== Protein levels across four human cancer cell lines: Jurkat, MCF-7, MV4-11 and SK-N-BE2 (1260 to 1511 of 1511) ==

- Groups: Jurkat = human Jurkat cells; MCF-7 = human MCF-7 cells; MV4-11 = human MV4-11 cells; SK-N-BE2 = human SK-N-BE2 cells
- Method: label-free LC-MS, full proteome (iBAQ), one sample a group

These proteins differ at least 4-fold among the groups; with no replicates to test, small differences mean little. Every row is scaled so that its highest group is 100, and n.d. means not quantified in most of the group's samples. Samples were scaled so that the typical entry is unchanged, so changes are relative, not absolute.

{"gene name": "DCLK1", "Jurkat": 2, "MCF-7": 36, "MV4-11": "n.d.", "SK-N-BE2": 100}
{"gene name": "PPP3R1", "Jurkat": 12, "MCF-7": "n.d.", "MV4-11": 100, "SK-N-BE2": 14}
{"gene name": "BST2", "Jurkat": 100, "MCF-7": 59, "MV4-11": 15, "SK-N-BE2": 7}
{"gene name": "AP3B2", "Jurkat": 15, "MCF-7": 11, "MV4-11": 1, "SK-N-BE2": 100}
{"gene name": "CTSS", "Jurkat": 1, "MCF-7": 26, "MV4-11": 100, "SK-N-BE2": 28}
{"gene name": "PRMT6", "Jurkat": 37, "MCF-7": 100, "MV4-11": 21, "SK-N-BE2": 21}
{"gene name": "STK38L", "Jurkat": 100, "MCF-7": 21, "MV4-11": 40, "SK-N-BE2": 4}
{"gene name": "SPATS2L", "Jurkat": 7, "MCF-7": 19, "MV4-11": 16, "SK-N-BE2": 100}
{"gene name": "RUFY3", "Jurkat": 62, "MCF-7": 6, "MV4-11": "n.d.", "SK-N-BE2": 100}
{"gene name": "SIRT2", "Jurkat": 32, "MCF-7": 27, "MV4-11": 100, "SK-N-BE2": 15}
{"gene name": "CLCN7", "Jurkat": 49, "MCF-7": 13, "MV4-11": 100, "SK-N-BE2": 29}
{"gene name": "INPP4A", "Jurkat": 100, "MCF-7": 11, "MV4-11": 27, "SK-N-BE2": 48}
{"gene name": "DTWD2", "Jurkat": 42, "MCF-7": 100, "MV4-11": 7, "SK-N-BE2": 12}
{"gene name": "CRYL1", "Jurkat": 86, "MCF-7": 100, "MV4-11": 3, "SK-N-BE2": 23}
{"gene name": "NR3C1", "Jurkat": 43, "MCF-7": 39, "MV4-11": 100, "SK-N-BE2": 11}
{"gene name": "GOLIM4", "Jurkat": 4, "MCF-7": 34, "MV4-11": 20, "SK-N-BE2": 100}
{"gene name": "ARHGAP25", "Jurkat": 100, "MCF-7": 3, "MV4-11": 14, "SK-N-BE2": 2}
{"gene name": "IGF2BP2", "Jurkat": 17, "MCF-7": 8, "MV4-11": 100, "SK-N-BE2": 76}
{"gene name": "PRKCQ", "Jurkat": 100, "MCF-7": 1, "MV4-11": 8, "SK-N-BE2": "<1"}
{"gene name": "CMPK2", "Jurkat": 100, "MCF-7": "n.d.", "MV4-11": 12, "SK-N-BE2": 11}
{"gene name": "SCRN2", "Jurkat": 100, "MCF-7": 36, "MV4-11": 28, "SK-N-BE2": 25}
{"gene name": "FGD3", "Jurkat": 100, "MCF-7": 33, "MV4-11": 54, "SK-N-BE2": 13}
{"gene name": "SLBP", "Jurkat": 100, "MCF-7": 30, "MV4-11": 65, "SK-N-BE2": 22}
{"gene name": "TIFA", "Jurkat": 60, "MCF-7": 12, "MV4-11": 100, "SK-N-BE2": 2}
{"gene name": "IGSF8", "Jurkat": 100, "MCF-7": 16, "MV4-11": 13, "SK-N-BE2": 12}
{"gene name": "SPAG5", "Jurkat": 100, "MCF-7": 6, "MV4-11": 8, "SK-N-BE2": 18}
{"gene name": "PGM2L1", "Jurkat": 100, "MCF-7": 3, "MV4-11": 5, "SK-N-BE2": 42}
{"gene name": "HMX3", "Jurkat": 13, "MCF-7": "n.d.", "MV4-11": 100, "SK-N-BE2": "n.d."}
{"gene name": "TIMM17B", "Jurkat": 18, "MCF-7": "<1", "MV4-11": 100, "SK-N-BE2": 34}
{"gene name": "RBMS3", "Jurkat": "n.d.", "MCF-7": "<1", "MV4-11": "n.d.", "SK-N-BE2": 100}
{"gene name": "RAB33A", "Jurkat": 68, "MCF-7": 9, "MV4-11": 100, "SK-N-BE2": 89}
{"gene name": "RHPN2", "Jurkat": 4, "MCF-7": 100, "MV4-11": "n.d.", "SK-N-BE2": 39}
{"gene name": "HDAC4", "Jurkat": 100, "MCF-7": 6, "MV4-11": 27, "SK-N-BE2": 56}
{"gene name": "SPTBN2", "Jurkat": 33, "MCF-7": 100, "MV4-11": 1, "SK-N-BE2": 39}
{"gene name": "NUDT1", "Jurkat": 100, "MCF-7": 57, "MV4-11": 1, "SK-N-BE2": 100}
{"gene name": "BCL10", "Jurkat": 63, "MCF-7": 100, "MV4-11": 46, "SK-N-BE2": 12}
{"gene name": "MEX3A", "Jurkat": 11, "MCF-7": 32, "MV4-11": 89, "SK-N-BE2": 100}
{"gene name": "GLTP", "Jurkat": 85, "MCF-7": 100, "MV4-11": 9, "SK-N-BE2": 25}
{"gene name": "RRAS2", "Jurkat": 100, "MCF-7": 70, "MV4-11": "n.d.", "SK-N-BE2": 19}
{"gene name": "MRPL28", "Jurkat": 15, "MCF-7": 62, "MV4-11": 100, "SK-N-BE2": 61}
{"gene name": "TMED3", "Jurkat": 16, "MCF-7": 45, "MV4-11": 100, "SK-N-BE2": 23}
{"gene name": "GATB", "Jurkat": 37, "MCF-7": 22, "MV4-11": 33, "SK-N-BE2": 100}
{"gene name": "ITPR1", "Jurkat": 15, "MCF-7": 8, "MV4-11": 73, "SK-N-BE2": 100}
{"gene name": "CXCR4", "Jurkat": 19, "MCF-7": "<1", "MV4-11": 100, "SK-N-BE2": 4}
{"gene name": "ARSB", "Jurkat": 4, "MCF-7": 6, "MV4-11": 100, "SK-N-BE2": 32}
{"gene name": "EBAG9", "Jurkat": 15, "MCF-7": 100, "MV4-11": 50, "SK-N-BE2": 13}
{"gene name": "IGF1R", "Jurkat": 11, "MCF-7": 72, "MV4-11": 11, "SK-N-BE2": 100}
{"gene name": "TRIM4", "Jurkat": 76, "MCF-7": 18, "MV4-11": 100, "SK-N-BE2": 46}
{"gene name": "ABCB1", "Jurkat": 2, "MCF-7": 6, "MV4-11": 4, "SK-N-BE2": 100}
{"gene name": "MSH3", "Jurkat": 7, "MCF-7": 100, "MV4-11": 41, "SK-N-BE2": 52}
{"gene name": "CCDC50", "Jurkat": 74, "MCF-7": 51, "MV4-11": 22, "SK-N-BE2": 100}
{"gene name": "PXN", "Jurkat": 73, "MCF-7": 100, "MV4-11": 6, "SK-N-BE2": 54}
{"gene name": "GHDC", "Jurkat": 11, "MCF-7": 10, "MV4-11": 97, "SK-N-BE2": 100}
{"gene name": "CASP7", "Jurkat": 100, "MCF-7": 94, "MV4-11": 18, "SK-N-BE2": 14}
{"gene name": "DGKZ", "Jurkat": 57, "MCF-7": 32, "MV4-11": 100, "SK-N-BE2": 11}
{"gene name": "CHEK1", "Jurkat": 89, "MCF-7": 20, "MV4-11": 34, "SK-N-BE2": 100}
{"gene name": "PLEKHF2", "Jurkat": 29, "MCF-7": 100, "MV4-11": 9, "SK-N-BE2": "n.d."}
{"gene name": "MAP1A", "Jurkat": 100, "MCF-7": "<1", "MV4-11": 1, "SK-N-BE2": 37}
{"gene name": "RAB4A", "Jurkat": 33, "MCF-7": 20, "MV4-11": 55, "SK-N-BE2": 100}
{"gene name": "ACP3", "Jurkat": "n.d.", "MCF-7": 8, "MV4-11": 100, "SK-N-BE2": "n.d."}
{"gene name": "TIFAB", "Jurkat": "n.d.", "MCF-7": 6, "MV4-11": 100, "SK-N-BE2": 3}
{"gene name": "RCOR2", "Jurkat": 16, "MCF-7": 26, "MV4-11": 12, "SK-N-BE2": 100}
{"gene name": "SEPSECS", "Jurkat": 100, "MCF-7": 39, "MV4-11": 52, "SK-N-BE2": 24}
{"gene name": "CHDH", "Jurkat": "<1", "MCF-7": 58, "MV4-11": "<1", "SK-N-BE2": 100}
{"gene name": "CDH2", "Jurkat": 2, "MCF-7": 3, "MV4-11": "n.d.", "SK-N-BE2": 100}
{"gene name": "CRTAP", "Jurkat": 14, "MCF-7": 5, "MV4-11": 29, "SK-N-BE2": 100}
{"gene name": "TPBG", "Jurkat": 3, "MCF-7": 100, "MV4-11": "n.d.", "SK-N-BE2": 11}
{"gene name": "NIT1", "Jurkat": 100, "MCF-7": 13, "MV4-11": 92, "SK-N-BE2": 48}
{"gene name": "LENG1", "Jurkat": 100, "MCF-7": 57, "MV4-11": 89, "SK-N-BE2": 10}
{"gene name": "WDR4", "Jurkat": 23, "MCF-7": 75, "MV4-11": 94, "SK-N-BE2": 100}
{"gene name": "PCM1", "Jurkat": 71, "MCF-7": 16, "MV4-11": 100, "SK-N-BE2": 54}
{"gene name": "ELANE", "Jurkat": "n.d.", "MCF-7": 38, "MV4-11": 100, "SK-N-BE2": 3}
{"gene name": "POGLUT2", "Jurkat": 10, "MCF-7": 4, "MV4-11": 5, "SK-N-BE2": 100}
{"gene name": "CEP97", "Jurkat": 100, "MCF-7": 22, "MV4-11": 9, "SK-N-BE2": 60}
{"gene name": "CAMK1D", "Jurkat": 100, "MCF-7": 54, "MV4-11": 13, "SK-N-BE2": 83}
{"gene name": "MAP4K1", "Jurkat": 100, "MCF-7": 6, "MV4-11": 8, "SK-N-BE2": 5}
{"gene name": "SHC1", "Jurkat": 22, "MCF-7": 91, "MV4-11": 33, "SK-N-BE2": 100}
{"gene name": "RTL1", "Jurkat": 5, "MCF-7": 7, "MV4-11": "<1", "SK-N-BE2": 100}
{"gene name": "MEMO1", "Jurkat": 81, "MCF-7": 35, "MV4-11": 100, "SK-N-BE2": 2}
{"gene name": "IRAK4", "Jurkat": 73, "MCF-7": 76, "MV4-11": 100, "SK-N-BE2": 9}
{"gene name": "DKK1", "Jurkat": 8, "MCF-7": 100, "MV4-11": 7, "SK-N-BE2": 48}
{"gene name": "HDHD3", "Jurkat": 59, "MCF-7": 100, "MV4-11": 8, "SK-N-BE2": 17}
{"gene name": "BICD2", "Jurkat": 62, "MCF-7": 24, "MV4-11": 41, "SK-N-BE2": 100}
{"gene name": "FCHO1", "Jurkat": 54, "MCF-7": 3, "MV4-11": 100, "SK-N-BE2": 8}
{"gene name": "CD300LF", "Jurkat": "n.d.", "MCF-7": 7, "MV4-11": 100, "SK-N-BE2": "n.d."}
{"gene name": "PRKAR2B", "Jurkat": 15, "MCF-7": 31, "MV4-11": 5, "SK-N-BE2": 100}
{"gene name": "EPHX1", "Jurkat": 23, "MCF-7": 100, "MV4-11": 100, "SK-N-BE2": 41}
{"gene name": "SLC25A32", "Jurkat": 10, "MCF-7": 18, "MV4-11": 100, "SK-N-BE2": 44}
{"gene name": "RBM24/RBM38", "Jurkat": 100, "MCF-7": 65, "MV4-11": 55, "SK-N-BE2": 20}
{"gene name": "DPYD", "Jurkat": 78, "MCF-7": 6, "MV4-11": 54, "SK-N-BE2": 100}
{"gene name": "MGAT1", "Jurkat": 50, "MCF-7": 32, "MV4-11": 100, "SK-N-BE2": 24}
{"gene name": "ATP2C1", "Jurkat": 34, "MCF-7": 26, "MV4-11": 14, "SK-N-BE2": 100}
{"gene name": "TMTC3", "Jurkat": 9, "MCF-7": 100, "MV4-11": 26, "SK-N-BE2": 42}
{"gene name": "PLA2G15", "Jurkat": 24, "MCF-7": 48, "MV4-11": 100, "SK-N-BE2": 32}
{"gene name": "GOLGA5", "Jurkat": 43, "MCF-7": 100, "MV4-11": 43, "SK-N-BE2": 22}
{"gene name": "PLIN2", "Jurkat": 6, "MCF-7": 44, "MV4-11": 100, "SK-N-BE2": 88}
{"gene name": "ELMO2", "Jurkat": 44, "MCF-7": 10, "MV4-11": 100, "SK-N-BE2": 50}
{"gene name": "TUBA4A", "Jurkat": 33, "MCF-7": 6, "MV4-11": 100, "SK-N-BE2": 9}
{"gene name": "SEMA3C", "Jurkat": 2, "MCF-7": 100, "MV4-11": "n.d.", "SK-N-BE2": 2}
{"gene name": "BSCL2", "Jurkat": 13, "MCF-7": 34, "MV4-11": 16, "SK-N-BE2": 100}
{"gene name": "ACYP2", "Jurkat": 100, "MCF-7": 13, "MV4-11": 48, "SK-N-BE2": 73}
{"gene name": "NRM", "Jurkat": 100, "MCF-7": 62, "MV4-11": 51, "SK-N-BE2": 22}
{"gene name": "SEPTIN10", "Jurkat": 3, "MCF-7": 24, "MV4-11": "n.d.", "SK-N-BE2": 100}
{"gene name": "ATP1A3", "Jurkat": 61, "MCF-7": 13, "MV4-11": 46, "SK-N-BE2": 100}
{"gene name": "TRIM3", "Jurkat": 12, "MCF-7": 100, "MV4-11": "<1", "SK-N-BE2": 60}
{"gene name": "PFKFB2", "Jurkat": 100, "MCF-7": 62, "MV4-11": 30, "SK-N-BE2": 9}
{"gene name": "TRIM15", "Jurkat": 1, "MCF-7": 100, "MV4-11": 6, "SK-N-BE2": 14}
{"gene name": "NECAP1", "Jurkat": 13, "MCF-7": 29, "MV4-11": 10, "SK-N-BE2": 100}
{"gene name": "GBA1", "Jurkat": 10, "MCF-7": 100, "MV4-11": 34, "SK-N-BE2": 84}
{"gene name": "TUBB4A", "Jurkat": 100, "MCF-7": 10, "MV4-11": 19, "SK-N-BE2": 99}
{"gene name": "TOM1L1", "Jurkat": 10, "MCF-7": 100, "MV4-11": "n.d.", "SK-N-BE2": 65}
{"gene name": "EPPK1", "Jurkat": 17, "MCF-7": 100, "MV4-11": "<1", "SK-N-BE2": "<1"}
{"gene name": "RTN2", "Jurkat": "n.d.", "MCF-7": 100, "MV4-11": 55, "SK-N-BE2": 11}
{"gene name": "DNM1", "Jurkat": 20, "MCF-7": 2, "MV4-11": 4, "SK-N-BE2": 100}
{"gene name": "PRKD2", "Jurkat": 100, "MCF-7": 56, "MV4-11": 81, "SK-N-BE2": 20}
{"gene name": "TFB1M", "Jurkat": 35, "MCF-7": 16, "MV4-11": 61, "SK-N-BE2": 100}
{"gene name": "NCS1", "Jurkat": 15, "MCF-7": 12, "MV4-11": 12, "SK-N-BE2": 100}
{"gene name": "AAK1", "Jurkat": 100, "MCF-7": 21, "MV4-11": 67, "SK-N-BE2": 68}
{"gene name": "EFHD1", "Jurkat": 72, "MCF-7": "n.d.", "MV4-11": 100, "SK-N-BE2": 10}
{"gene name": "CD84", "Jurkat": 100, "MCF-7": 6, "MV4-11": 9, "SK-N-BE2": 3}
{"gene name": "BAZ1A", "Jurkat": 19, "MCF-7": 100, "MV4-11": 74, "SK-N-BE2": 46}
{"gene name": "DACH1", "Jurkat": "n.d.", "MCF-7": 7, "MV4-11": 3, "SK-N-BE2": 100}
{"gene name": "FAM114A1", "Jurkat": 9, "MCF-7": 100, "MV4-11": 8, "SK-N-BE2": 8}
{"gene name": "NKX3-1", "Jurkat": 6, "MCF-7": 71, "MV4-11": 100, "SK-N-BE2": 26}
{"gene name": "OCRL", "Jurkat": 12, "MCF-7": 95, "MV4-11": 21, "SK-N-BE2": 100}
{"gene name": "NUP37", "Jurkat": 30, "MCF-7": 29, "MV4-11": 100, "SK-N-BE2": 11}
{"gene name": "DGLUCY", "Jurkat": 38, "MCF-7": 4, "MV4-11": 100, "SK-N-BE2": 40}
{"gene name": "TMEM259", "Jurkat": 11, "MCF-7": 32, "MV4-11": 100, "SK-N-BE2": 46}
{"gene name": "PIK3CD", "Jurkat": 25, "MCF-7": "<1", "MV4-11": 100, "SK-N-BE2": 2}
{"gene name": "SPRYD7", "Jurkat": 23, "MCF-7": 32, "MV4-11": 65, "SK-N-BE2": 100}
{"gene name": "ZNF185", "Jurkat": 4, "MCF-7": 62, "MV4-11": 100, "SK-N-BE2": "n.d."}
{"gene name": "FAM168A", "Jurkat": 100, "MCF-7": 84, "MV4-11": 12, "SK-N-BE2": 82}
{"gene name": "CRTC2", "Jurkat": 27, "MCF-7": 100, "MV4-11": 11, "SK-N-BE2": 40}
{"gene name": "ARHGEF16", "Jurkat": 6, "MCF-7": 100, "MV4-11": 11, "SK-N-BE2": 4}
{"gene name": "MAFG", "Jurkat": 21, "MCF-7": 5, "MV4-11": 100, "SK-N-BE2": 10}
{"gene name": "OPLAH", "Jurkat": 34, "MCF-7": 24, "MV4-11": 100, "SK-N-BE2": 6}
{"gene name": "PEG10", "Jurkat": "<1", "MCF-7": "n.d.", "MV4-11": 1, "SK-N-BE2": 100}
{"gene name": "AKT2", "Jurkat": 63, "MCF-7": 100, "MV4-11": 70, "SK-N-BE2": 17}
{"gene name": "MCL1", "Jurkat": 9, "MCF-7": 100, "MV4-11": 7, "SK-N-BE2": 14}
{"gene name": "INPP5D", "Jurkat": "<1", "MCF-7": 11, "MV4-11": 100, "SK-N-BE2": 20}
{"gene name": "IGFBP5", "Jurkat": "<1", "MCF-7": 100, "MV4-11": "n.d.", "SK-N-BE2": 5}
{"gene name": "NME7", "Jurkat": 68, "MCF-7": 32, "MV4-11": 22, "SK-N-BE2": 100}
{"gene name": "BNIP3", "Jurkat": "<1", "MCF-7": 100, "MV4-11": "n.d.", "SK-N-BE2": 18}
{"gene name": "CAMSAP3", "Jurkat": 21, "MCF-7": 100, "MV4-11": "<1", "SK-N-BE2": 5}
{"gene name": "NUP188", "Jurkat": 39, "MCF-7": 23, "MV4-11": 100, "SK-N-BE2": 42}
{"gene name": "NTHL1", "Jurkat": 35, "MCF-7": 100, "MV4-11": 10, "SK-N-BE2": 51}
{"gene name": "SRFBP1", "Jurkat": 32, "MCF-7": 100, "MV4-11": 24, "SK-N-BE2": 29}
{"gene name": "PXMP2", "Jurkat": 31, "MCF-7": 12, "MV4-11": 22, "SK-N-BE2": 100}
{"gene name": "RPS6KA4", "Jurkat": 8, "MCF-7": 20, "MV4-11": 100, "SK-N-BE2": 9}
{"gene name": "HLA-C", "Jurkat": 100, "MCF-7": "n.d.", "MV4-11": 98, "SK-N-BE2": 19}
{"gene name": "MTMR2", "Jurkat": 34, "MCF-7": 24, "MV4-11": 20, "SK-N-BE2": 100}
{"gene name": "AMDHD2", "Jurkat": 40, "MCF-7": 34, "MV4-11": 22, "SK-N-BE2": 100}
{"gene name": "NDUFA5", "Jurkat": 19, "MCF-7": 17, "MV4-11": 100, "SK-N-BE2": 53}
{"gene name": "GALT", "Jurkat": 20, "MCF-7": 3, "MV4-11": 100, "SK-N-BE2": 26}
{"gene name": "NTAN1", "Jurkat": 21, "MCF-7": 25, "MV4-11": 5, "SK-N-BE2": 100}
{"gene name": "TMIGD2", "Jurkat": 100, "MCF-7": "n.d.", "MV4-11": 9, "SK-N-BE2": 4}
{"gene name": "CTH", "Jurkat": 46, "MCF-7": 15, "MV4-11": 67, "SK-N-BE2": 100}
{"gene name": "SLC6A6", "Jurkat": 32, "MCF-7": 18, "MV4-11": 10, "SK-N-BE2": 100}
{"gene name": "MORC2", "Jurkat": 16, "MCF-7": 100, "MV4-11": 50, "SK-N-BE2": 47}
{"gene name": "KATNA1", "Jurkat": 100, "MCF-7": 12, "MV4-11": 51, "SK-N-BE2": 57}
{"gene name": "DOCK10", "Jurkat": 91, "MCF-7": 1, "MV4-11": 100, "SK-N-BE2": 3}
{"gene name": "TRIM67", "Jurkat": 1, "MCF-7": "n.d.", "MV4-11": 2, "SK-N-BE2": 100}
{"gene name": "ABI2", "Jurkat": 47, "MCF-7": 77, "MV4-11": 11, "SK-N-BE2": 100}
{"gene name": "TLN2", "Jurkat": 43, "MCF-7": 8, "MV4-11": "<1", "SK-N-BE2": 100}
{"gene name": "INPPL1", "Jurkat": 6, "MCF-7": 100, "MV4-11": 46, "SK-N-BE2": 38}
{"gene name": "PARVG", "Jurkat": 85, "MCF-7": 8, "MV4-11": 100, "SK-N-BE2": 20}
{"gene name": "TBC1D10A", "Jurkat": 100, "MCF-7": 47, "MV4-11": 27, "SK-N-BE2": 12}
{"gene name": "GOLGA4", "Jurkat": 39, "MCF-7": 69, "MV4-11": 14, "SK-N-BE2": 100}
{"gene name": "ABCD1", "Jurkat": 12, "MCF-7": 30, "MV4-11": 100, "SK-N-BE2": 8}
{"gene name": "TNPO2", "Jurkat": 26, "MCF-7": 100, "MV4-11": 13, "SK-N-BE2": 41}
{"gene name": "FCF1", "Jurkat": 59, "MCF-7": 43, "MV4-11": 100, "SK-N-BE2": 7}
{"gene name": "SPOUT1", "Jurkat": 15, "MCF-7": 100, "MV4-11": 42, "SK-N-BE2": 27}
{"gene name": "PLEKHH3", "Jurkat": "<1", "MCF-7": 11, "MV4-11": "n.d.", "SK-N-BE2": 100}
{"gene name": "ACTR3B", "Jurkat": 4, "MCF-7": 14, "MV4-11": "<1", "SK-N-BE2": 100}
{"gene name": "GRK3", "Jurkat": 100, "MCF-7": 10, "MV4-11": "<1", "SK-N-BE2": 11}
{"gene name": "LPCAT1", "Jurkat": 65, "MCF-7": 100, "MV4-11": 17, "SK-N-BE2": 78}
{"gene name": "IL16", "Jurkat": 100, "MCF-7": "<1", "MV4-11": 95, "SK-N-BE2": "<1"}
{"gene name": "NUDT9", "Jurkat": 40, "MCF-7": 89, "MV4-11": 18, "SK-N-BE2": 100}
{"gene name": "NCF4", "Jurkat": "<1", "MCF-7": "<1", "MV4-11": 100, "SK-N-BE2": "<1"}
{"gene name": "SLC5A6", "Jurkat": 24, "MCF-7": 98, "MV4-11": 40, "SK-N-BE2": 100}
{"gene name": "UQCC6", "Jurkat": 21, "MCF-7": 100, "MV4-11": 22, "SK-N-BE2": 48}
{"gene name": "DDX28", "Jurkat": 11, "MCF-7": 32, "MV4-11": 79, "SK-N-BE2": 100}
{"gene name": "MAIP1", "Jurkat": 13, "MCF-7": 40, "MV4-11": 100, "SK-N-BE2": 52}
{"gene name": "GATC", "Jurkat": 48, "MCF-7": 17, "MV4-11": 25, "SK-N-BE2": 100}
{"gene name": "DNAJB2", "Jurkat": 100, "MCF-7": 44, "MV4-11": 5, "SK-N-BE2": 41}
{"gene name": "PYGO2", "Jurkat": 33, "MCF-7": 59, "MV4-11": 19, "SK-N-BE2": 100}
{"gene name": "PXK", "Jurkat": 82, "MCF-7": 19, "MV4-11": 100, "SK-N-BE2": 26}
{"gene name": "CRYBG1", "Jurkat": 100, "MCF-7": 9, "MV4-11": 12, "SK-N-BE2": 3}
{"gene name": "ISCA2", "Jurkat": 56, "MCF-7": 100, "MV4-11": 60, "SK-N-BE2": 24}
{"gene name": "PELI2", "Jurkat": 100, "MCF-7": "n.d.", "MV4-11": 2, "SK-N-BE2": "n.d."}
{"gene name": "NCBP3", "Jurkat": 83, "MCF-7": 100, "MV4-11": 61, "SK-N-BE2": 24}
{"gene name": "SELENOW", "Jurkat": 9, "MCF-7": 100, "MV4-11": "n.d.", "SK-N-BE2": "n.d."}
{"gene name": "CCDC9", "Jurkat": 24, "MCF-7": 31, "MV4-11": 100, "SK-N-BE2": 29}
{"gene name": "ZNF687", "Jurkat": 33, "MCF-7": 100, "MV4-11": 24, "SK-N-BE2": 54}
{"gene name": "FBXO6", "Jurkat": 17, "MCF-7": 5, "MV4-11": 100, "SK-N-BE2": 51}
{"gene name": "PTGFRN", "Jurkat": 16, "MCF-7": 100, "MV4-11": 56, "SK-N-BE2": 14}
{"gene name": "ATAD1", "Jurkat": 28, "MCF-7": 22, "MV4-11": 100, "SK-N-BE2": 59}
{"gene name": "PIP4P1", "Jurkat": 22, "MCF-7": 35, "MV4-11": 100, "SK-N-BE2": 59}
{"gene name": "RBSN", "Jurkat": 27, "MCF-7": 72, "MV4-11": 13, "SK-N-BE2": 100}
{"gene name": "WDR54", "Jurkat": 100, "MCF-7": 18, "MV4-11": 5, "SK-N-BE2": 36}
{"gene name": "MKNK1", "Jurkat": 18, "MCF-7": 4, "MV4-11": 100, "SK-N-BE2": 14}
{"gene name": "PDCD11", "Jurkat": 15, "MCF-7": 59, "MV4-11": 100, "SK-N-BE2": 56}
{"gene name": "CHN1", "Jurkat": 11, "MCF-7": 24, "MV4-11": 5, "SK-N-BE2": 100}
{"gene name": "CBFA2T3", "Jurkat": 100, "MCF-7": 10, "MV4-11": 28, "SK-N-BE2": 15}
{"gene name": "PREPL", "Jurkat": 42, "MCF-7": 20, "MV4-11": 44, "SK-N-BE2": 100}
{"gene name": "GOPC", "Jurkat": 39, "MCF-7": 52, "MV4-11": 20, "SK-N-BE2": 100}
{"gene name": "STX17", "Jurkat": 100, "MCF-7": 29, "MV4-11": 20, "SK-N-BE2": 22}
{"gene name": "CHD3", "Jurkat": 92, "MCF-7": 100, "MV4-11": 19, "SK-N-BE2": 27}
{"gene name": "THSD7A", "Jurkat": "<1", "MCF-7": 4, "MV4-11": "<1", "SK-N-BE2": 100}
{"gene name": "USP11", "Jurkat": 100, "MCF-7": 11, "MV4-11": 43, "SK-N-BE2": 39}
{"gene name": "BAG1", "Jurkat": 16, "MCF-7": 100, "MV4-11": 86, "SK-N-BE2": 55}
{"gene name": "H6PD", "Jurkat": 100, "MCF-7": 23, "MV4-11": 72, "SK-N-BE2": 14}
{"gene name": "SSBP2", "Jurkat": 100, "MCF-7": 33, "MV4-11": 6, "SK-N-BE2": 83}
{"gene name": "SIPA1", "Jurkat": 27, "MCF-7": 19, "MV4-11": 100, "SK-N-BE2": 19}
{"gene name": "TFAP2C", "Jurkat": 2, "MCF-7": 100, "MV4-11": "n.d.", "SK-N-BE2": 24}
{"gene name": "PRKCI", "Jurkat": 22, "MCF-7": 100, "MV4-11": 8, "SK-N-BE2": 65}
{"gene name": "IVNS1ABP", "Jurkat": 42, "MCF-7": 40, "MV4-11": 23, "SK-N-BE2": 100}
{"gene name": "GALNT1", "Jurkat": 23, "MCF-7": 11, "MV4-11": 100, "SK-N-BE2": 20}
{"gene name": "SEPTIN3", "Jurkat": 87, "MCF-7": 29, "MV4-11": 17, "SK-N-BE2": 100}
{"gene name": "MYCN", "Jurkat": 2, "MCF-7": "n.d.", "MV4-11": "n.d.", "SK-N-BE2": 100}
{"gene name": "CTU2", "Jurkat": 19, "MCF-7": 100, "MV4-11": 53, "SK-N-BE2": 44}
{"gene name": "FCGR1A/FCGR1BP", "Jurkat": "n.d.", "MCF-7": "n.d.", "MV4-11": 100, "SK-N-BE2": 6}
{"gene name": "ANO6", "Jurkat": 100, "MCF-7": 23, "MV4-11": 61, "SK-N-BE2": 94}
{"gene name": "NLGN2/NLGN1", "Jurkat": "n.d.", "MCF-7": 100, "MV4-11": 11, "SK-N-BE2": 21}
{"gene name": "ATN1", "Jurkat": 2, "MCF-7": 9, "MV4-11": "n.d.", "SK-N-BE2": 100}
{"gene name": "NUDT14", "Jurkat": 18, "MCF-7": 65, "MV4-11": 100, "SK-N-BE2": "n.d."}
{"gene name": "ITSN1", "Jurkat": 28, "MCF-7": 14, "MV4-11": 17, "SK-N-BE2": 100}
{"gene name": "HOOK2", "Jurkat": 8, "MCF-7": 100, "MV4-11": 2, "SK-N-BE2": 1}
{"gene name": "RAB34", "Jurkat": 2, "MCF-7": 91, "MV4-11": 100, "SK-N-BE2": 4}
{"gene name": "SYN1", "Jurkat": 2, "MCF-7": "n.d.", "MV4-11": "n.d.", "SK-N-BE2": 100}
{"gene name": "GGCX", "Jurkat": 8, "MCF-7": 43, "MV4-11": 39, "SK-N-BE2": 100}
{"gene name": "GCH1", "Jurkat": 34, "MCF-7": 6, "MV4-11": 3, "SK-N-BE2": 100}
{"gene name": "RUNX2", "Jurkat": 6, "MCF-7": "n.d.", "MV4-11": 100, "SK-N-BE2": 2}
{"gene name": "FPGT", "Jurkat": 40, "MCF-7": 36, "MV4-11": 100, "SK-N-BE2": 23}
{"gene name": "CCDC92", "Jurkat": 100, "MCF-7": 12, "MV4-11": 26, "SK-N-BE2": 18}
{"gene name": "ALDH1A3", "Jurkat": "n.d.", "MCF-7": "n.d.", "MV4-11": 100, "SK-N-BE2": "<1"}
{"gene name": "ABCB7", "Jurkat": 90, "MCF-7": 14, "MV4-11": 82, "SK-N-BE2": 100}
{"gene name": "NAPB", "Jurkat": 10, "MCF-7": 12, "MV4-11": 2, "SK-N-BE2": 100}
{"gene name": "PARVA", "Jurkat": "n.d.", "MCF-7": 63, "MV4-11": 9, "SK-N-BE2": 100}
{"gene name": "TMEM50A", "Jurkat": 10, "MCF-7": 23, "MV4-11": 100, "SK-N-BE2": 37}
{"gene name": "FLNC", "Jurkat": 2, "MCF-7": 2, "MV4-11": 4, "SK-N-BE2": 100}
{"gene name": "BCAM", "Jurkat": 4, "MCF-7": 100, "MV4-11": "n.d.", "SK-N-BE2": 1}
{"gene name": "NDUFAF6", "Jurkat": 16, "MCF-7": 45, "MV4-11": 100, "SK-N-BE2": 22}
{"gene name": "MFN1", "Jurkat": 38, "MCF-7": 26, "MV4-11": 15, "SK-N-BE2": 100}
{"gene name": "DNAJC11", "Jurkat": 32, "MCF-7": 13, "MV4-11": 85, "SK-N-BE2": 100}
{"gene name": "PAGR1", "Jurkat": 31, "MCF-7": 100, "MV4-11": 20, "SK-N-BE2": 28}
{"gene name": "SMPDL3B", "Jurkat": "n.d.", "MCF-7": 100, "MV4-11": "n.d.", "SK-N-BE2": 3}
{"gene name": "ERBB2", "Jurkat": 12, "MCF-7": 100, "MV4-11": "n.d.", "SK-N-BE2": 5}
{"gene name": "AATF", "Jurkat": 29, "MCF-7": 18, "MV4-11": 100, "SK-N-BE2": 40}
{"gene name": "VRK3", "Jurkat": 100, "MCF-7": 20, "MV4-11": 100, "SK-N-BE2": 5}
{"gene name": "RXRA/RXRG", "Jurkat": 7, "MCF-7": 100, "MV4-11": 34, "SK-N-BE2": 22}
{"gene name": "ELAPOR1", "Jurkat": 18, "MCF-7": 100, "MV4-11": "n.d.", "SK-N-BE2": "n.d."}